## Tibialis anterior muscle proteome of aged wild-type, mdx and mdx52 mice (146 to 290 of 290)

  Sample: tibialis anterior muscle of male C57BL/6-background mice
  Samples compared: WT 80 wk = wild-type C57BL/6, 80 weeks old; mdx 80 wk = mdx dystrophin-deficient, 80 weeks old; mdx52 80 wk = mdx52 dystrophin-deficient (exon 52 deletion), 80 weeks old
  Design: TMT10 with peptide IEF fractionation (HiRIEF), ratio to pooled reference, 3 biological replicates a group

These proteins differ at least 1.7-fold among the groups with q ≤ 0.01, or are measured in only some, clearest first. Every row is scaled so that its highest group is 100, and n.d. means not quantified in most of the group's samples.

Gene name	Accession	Description	WT 80 wk	mdx 80 wk	mdx52 80 wk
Tnnc1	P19123	Troponin C, slow skeletal and cardiac muscles	41	100	70
Col1a1	P11087	Collagen alpha-1(I) chain	42	100	63
Uqcrq	ENSMUSP00000104647	ubiquinol-cytochrome c reductase, complex III subunit VII	100	48	47
Evl	P70429	Ena/VASP-like protein	41	100	80
Ldhb	P16125	L-lactate dehydrogenase B chain	100	46	61
Ikbip	Q9DBZ1	Inhibitor of nuclear factor kappa-B kinase-interacting protein	47	100	84
Serpinf1	P97298	Pigment epithelium-derived factor	50	100	79
Fgb	Q8K0E8	Fibrinogen beta chain	37	100	53
Col3a1	P08121	Collagen alpha-1(III) chain	47	100	98
Lactb	Q9EP89	Serine beta-lactamase-like protein LACTB, mitochondrial	100	55	54
C7	D3YXF5	Complement component C7	50	100	81
Msr1	P30204	Macrophage scavenger receptor types I and II	41	100	83
Alox15	P39654	Polyunsaturated fatty acid lipoxygenase ALOX15	35	100	89
Srpx	Q9R0M3	Sushi-repeat-containing protein SRPX	53	100	100
Slc41a3	ENSMUSP00000037473	solute carrier family 41, member 3	100	57	56
Pgm2l1	Q8CAA7	Glucose 1,6-bisphosphate synthase	100	62	57
H2-Ab1	P14483	H-2 class II histocompatibility antigen, A beta chain	44	100	72
Etfdh	Q921G7	Electron transfer flavoprotein-ubiquinone oxidoreductase, mitochondrial	100	55	60
H1-5	P43276	Histone H1.5	48	100	94
Aldh1a2	Q62148	Retinal dehydrogenase 2	44	93	100
Mmp3	P28862	Stromelysin-1	47	100	77
Gsdmd	Q9D8T2	Gasdermin-D	49	100	86
Sod2	P09671	Superoxide dismutase [Mn], mitochondrial	100	54	61
Mpeg1	ENSMUSP00000108573	macrophage expressed gene 1	38	100	87
H3c1	P68433	Histone H3.1	48	100	87
Col1a2	Q01149	Collagen alpha-2(I) chain	44	100	74
Gas7	ENSMUSP00000104321	growth arrest specific 7	44	100	95
Actr3b	Q641P0	Actin-related protein 3B	100	51	53
Ptbp3	Q8BHD7	Polypyrimidine tract-binding protein 3	46	100	81
C8b	Q8BH35	Complement component C8 beta chain	41	100	67
Rbm27	Q5SFM8	RNA-binding protein 27	51	100	84
Hsdl2	Q2TPA8	Hydroxysteroid dehydrogenase-like protein 2	100	55	67
Nudt8	Q9CR24	Mitochondrial coenzyme A diphosphatase NUDT8	100	57	62
Anxa8	ENSMUSP00000113662	annexin A8	57	93	100
Cfh	P06909	Complement factor H	49	100	69
Plxna4	Q80UG2	Plexin-A4	100	59	49
Igtp	Q9DCE9	Immunity-related GTPase family M protein 3	48	100	89
Tgfbi	P82198	Transforming growth factor-beta-induced protein ig-h3	55	100	83
Dglucy	Q8BH86	D-glutamate cyclase, mitochondrial	100	59	57
Fmr1	ENSMUSP00000110302	fragile X mental retardation syndrome 1	52	100	91
Fga	E9PV24	Fibrinogen alpha chain	41	100	59
Tppp3	Q9CRB6	Tubulin polymerization-promoting protein family member 3	56	80	100
Ogn	Q62000	Mimecan	53	100	86
Tpsb2	ENSMUSP00000063499	tryptase beta 2	44	81	100
Echs1	Q8BH95	Enoyl-CoA hydratase, mitochondrial	100	57	64
Bak1	ENSMUSP00000122521	BCL2-antagonist/killer 1	49	85	100
Cpt2	P52825	Carnitine O-palmitoyltransferase 2, mitochondrial	100	55	63
Sparc	ENSMUSP00000104486	secreted acidic cysteine rich glycoprotein	50	100	85
Gpcpd1	Q8C0L9	Glycerophosphocholine phosphodiesterase GPCPD1	100	58	56
Ada	P03958	Adenosine deaminase	48	63	100
Rnasel	Q05921	2-5A-dependent ribonuclease	42	100	76
Cfi	Q61129	Complement factor I	46	100	72
Me1	P06801	NADP-dependent malic enzyme	100	66	56
Sec24d	ENSMUSP00000035823	Sec24 related gene family, member D (S. cerevisiae)	47	100	91
Serpina3m	Q03734	Serine protease inhibitor A3M	48	100	75
Col22a1	ENSMUSP00000125069	collagen, type XXII, alpha 1	43	100	82
Ndufaf6	A2AIL4	NADH dehydrogenase (ubiquinone) complex I, assembly factor 6	100	57	66
Tpm3	ENSMUSP00000062920	tropomyosin 3, gamma	100	68	45
Ckmt2	Q6P8J7	Creatine kinase S-type, mitochondrial	100	56	71
Abra	Q8BUZ1	Actin-binding Rho-activating protein	100	46	42
Tmbim1	ENSMUSP00000115444	transmembrane BAX inhibitor motif containing 1	57	96	100
Psat1	ENSMUSP00000125340	phosphoserine aminotransferase 1	48	97	100
Fam213a	ENSMUSP00000121795	family with sequence similarity 213, member A	100	58	57
Rcn1	Q05186	Reticulocalbin-1	54	100	93
Ncf4	P97369	Neutrophil cytosol factor 4	42	100	84
Mrs2	Q5NCE8	Magnesium transporter MRS2 homolog, mitochondrial	100	54	66
Acadvl	P50544	Very long-chain specific acyl-CoA dehydrogenase, mitochondrial	100	57	64
Tnnt1	ENSMUSP00000129409	troponin T1, skeletal, slow	59	100	50
Tnc	Q80YX1	Tenascin	46	100	77
Cpn2	Q9DBB9	Carboxypeptidase N subunit 2	45	100	66
Myh7b	A2AQP0	Myosin-7B	100	68	54
Vtn	P29788	Vitronectin	53	100	90
G6pdx	Q00612	Glucose-6-phosphate 1-dehydrogenase X	49	100	87
Ecm1	ENSMUSP00000029753	extracellular matrix protein 1	56	100	91
Ifi211	P0DOV1	Interferon-activable protein 211	51	95	100
Slc25a20	Q9Z2Z6	Mitochondrial carnitine/acylcarnitine carrier protein	100	57	64
Gm4788	ENSMUSP00000027612	predicted gene 4788	51	100	79
Isoc1	Q91V64	Isochorismatase domain-containing protein 1	100	64	55
Rab32	Q9CZE3	Ras-related protein Rab-32	46	100	77
Glul	P15105	Glutamine synthetase	52	100	91
Syne3	Q4FZC9	Nesprin-3	51	100	79
Fbp2	P70695	Fructose-1,6-bisphosphatase isozyme 2	100	60	54
Sting1	Q3TBT3	Stimulator of interferon genes protein	53	100	87
Tgfb2	P27090	Transforming growth factor beta-2 proprotein	100	68	56
Prr33	ENSMUSP00000061994	proline rich 33	100	57	59
Hmcn2	A2AJ76	Hemicentin-2	57	100	81
Sgcd	P82347	Delta-sarcoglycan	100	64	50
Sirpa	P97797	Tyrosine-protein phosphatase non-receptor type substrate 1	54	96	100
Ezr	P26040	Ezrin	53	95	100
Myh6	Q02566	Myosin-6	100	47	53
Nipsnap3b	ENSMUSP00000103292	nipsnap homolog 3B (C. elegans)	55	98	100
Klkb1	ENSMUSP00000112174	kallikrein B, plasma 1	50	100	84
Myo9b	ENSMUSP00000071827	myosin IXb	100	55	63
Rrbp1	ENSMUSP00000016072	ribosome binding protein 1	55	100	92
Hmgn2	P09602	Non-histone chromosomal protein HMG-17	52	100	95
Rp2	Q9EPK2	Protein XRP2	50	100	80
Vim	P20152	Vimentin	57	97	100
Atpaf1	ENSMUSP00000138942	ATP synthase mitochondrial F1 complex assembly factor 1	100	56	67
Mrc2	Q64449	C-type mannose receptor 2	53	99	100
Plin3	Q9DBG5	Perilipin-3	100	55	60
Myoz2	Q9JJW5	Myozenin-2	100	52	51
Iigp1	Q9QZ85	Interferon-inducible GTPase 1	57	100	76
Ptbp1	P17225	Polypyrimidine tract-binding protein 1	55	100	84
Igkv1-135	ENSMUSP00000100104	immunoglobulin kappa variable 1-135	47	100	74
Ubxn4	ENSMUSP00000027592	UBX domain protein 4	53	100	99
Basp1	Q91XV3	Brain acid soluble protein 1	57	100	83
Map7d1	ENSMUSP00000120292	MAP7 domain containing 1	58	82	100
Dock2	Q8C3J5	Dedicator of cytokinesis protein 2	46	100	84
Hist1h2al	ENSMUSP00000089300	histone cluster 1, H2al	48	100	83
Kctd12	ENSMUSP00000139261	potassium channel tetramerisation domain containing 12	55	100	87
Niban2	Q8R1F1	Protein Niban 2	56	100	89
Ifi204	P0DOV2	Interferon-activable protein 204	57	100	94
Ptma	P26350	Prothymosin alpha	56	100	87
Ptprc	ENSMUSP00000138275	protein tyrosine phosphatase, receptor type, C	54	100	84
Pcolce	Q61398	Procollagen C-endopeptidase enhancer 1	50	100	99
Elmo1	Q8BPU7	Engulfment and cell motility protein 1	53	100	89
Cpne2	ENSMUSP00000105163	copine II	53	100	97
Alpk2	Q91ZB0	Alpha-protein kinase 2	100	66	54
Aldh1b1	Q9CZS1	Aldehyde dehydrogenase X, mitochondrial	53	100	96
Cgref1	ENSMUSP00000031051	cell growth regulator with EF hand domain 1	52	100	74
Myh2	G3UW82	Myosin-2	100	59	56
Dab2	ENSMUSP00000124589	disabled 2, mitogen-responsive phosphoprotein	56	100	94
Krt8	P11679	Keratin, type II cytoskeletal 8	100	81	51
Pon1	P52430	Serum paraoxonase/arylesterase 1	51	100	70
Col14a1	ENSMUSP00000105850	collagen, type XIV, alpha 1	51	100	91
Ehhadh	Q9DBM2	Peroxisomal bifunctional enzyme	100	62	53
C9	P06683	Complement component C9	55	100	83
S100a13	P97352	Protein S100-A13	56	93	100
Btd	ENSMUSP00000087608	biotinidase	57	100	76
Lrrfip1	Q3UZ39	Leucine-rich repeat flightless-interacting protein 1	52	100	83
Pet100	P0DJE0	Protein PET100 homolog, mitochondrial	100	57	73
Rab43	Q8CG50	Ras-related protein Rab-43	57	100	87
Afm	O89020	Afamin	54	100	81
Serpina6	Q06770	Corticosteroid-binding globulin	72	100	52
Arhgap9	ENSMUSP00000066455	Rho GTPase activating protein 9	54	100	94
Glb1	P23780	Beta-galactosidase	58	96	100
Me2	Q99KE1	NAD-dependent malic enzyme, mitochondrial	52	100	83
Emilin2	ENSMUSP00000024849	elastin microfibril interfacer 2	55	100	79
Pde4a	O89084	3',5'-cyclic-AMP phosphodiesterase 4A	100	57	62
Pdlim5	Q8CI51	PDZ and LIM domain protein 5	57	88	100
Pdk4	O70571	[Pyruvate dehydrogenase (acetyl-transferring)] kinase isozyme 4, mitochondrial	100	58	64
Cux1	ENSMUSP00000004097	cut-like homeobox 1	58	81	100
Ccdc88c	Q6VGS5	Protein Daple	100	56	56
Tnni1	ENSMUSP00000123049	troponin I, skeletal, slow 1	56	100	66
F2	P19221	Prothrombin	57	100	75